== Liver metabolites in fed and 24 h fasted male C57BL/6J mice after CSF1-Fc or saline injections ==

Male C57BL/6J mice received four daily injections of CSF1-Fc or saline, and some were then fasted for 24 h before livers were collected for GC-MS analysis of small polar metabolites. CSF1-Fc is a long-acting form of colony stimulating factor 1, the growth factor that drives macrophage survival and proliferation. In the liver it expands the resident macrophage (Kupffer cell) population. Fasting shifts the liver from storing glucose towards making glucose and ketone bodies.

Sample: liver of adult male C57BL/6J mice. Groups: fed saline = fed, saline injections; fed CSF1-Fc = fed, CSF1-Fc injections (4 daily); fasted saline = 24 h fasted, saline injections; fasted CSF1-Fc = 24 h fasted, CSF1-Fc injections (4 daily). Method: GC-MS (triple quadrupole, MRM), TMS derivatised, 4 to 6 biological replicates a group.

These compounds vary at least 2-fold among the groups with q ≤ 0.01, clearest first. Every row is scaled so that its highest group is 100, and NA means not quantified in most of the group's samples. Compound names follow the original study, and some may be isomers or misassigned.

Molecule	fed saline	fed CSF1-Fc	fasted saline	fasted CSF1-Fc
Putrescine	2	26	3	100
N-Acetylaspartic acid	8	49	6	100
Phosphoethanolamine	7	53	15	100
3-Hydroxybutyric acid	15	15	100	98
Glucose 6-phosphate	72	100	4	10
N-Butyrylglycine	30	23	100	57
Glucuronic acid	100	51	30	14
Glucosamine	100	40	37	18
Trehalose	100	78	33	10
Glutaric acid	32	21	100	53
Sorbitol	100	27	42	17
Adipic acid	33	25	100	69
3-Methyladipic acid	61	25	100	41
Sedoheptulose	100	46	88	15
Glucono-1,4-lactone	100	81	68	22
Xanthosine	100	30	82	26
Ribitol	29	13	100	13
Fructose 1-phosphate	100	58	32	22
Alanine	100	87	56	36
Fructose 6-phosphate	76	100	18	21
2-Hydroxyisovaleric acid	36	46	100	100
Creatinine	32	56	43	100
Mannose	100	50	34	16
N-Formylmethionine	36	63	80	100
Mannose 6-phosphate	69	100	24	21
Erythrulose	100	49	13	36
Cystathionine	100	99	34	19
Threonic acid	23	91	73	100
Fructose	100	65	26	20
Phenylacetic acid	32	58	80	100
Xylitol	100	49	62	39
Galacturonic acid	100	84	91	35
Stigmasterol	100	81	26	39
Cysteine	35	89	76	100
Acetylglycine	51	41	100	54
Pantothenic acid	68	46	100	36
Cholesterol	49	82	61	100
Gluconic acid	100	50	62	38
Aspartic acid	44	100	53	85
Arabitol	100	90	42	69
Glutamic acid	37	100	56	86
Guanosine	41	35	100	32
3-Aminoglutaric acid	45	100	55	85
Oxalic acid	41	75	66	100
1-Hexadecanol	49	84	50	100
2-Hydroxybutyric acid	61	46	100	97
Erythritol	100	57	66	43

3-Hydroxybutyric acid, the main ketone body, peaks in both fasted groups, while glucose 6-phosphate, fructose and mannose are highest in fed livers, as expected for the switch from feeding to fasting. Putrescine, N-acetylaspartic acid and phosphoethanolamine rise with CSF1-Fc and are highest in fasted CSF1-Fc livers. Because CSF1-Fc changes the liver's cell make-up, some of its effects may reflect more macrophages rather than altered hepatocyte metabolism.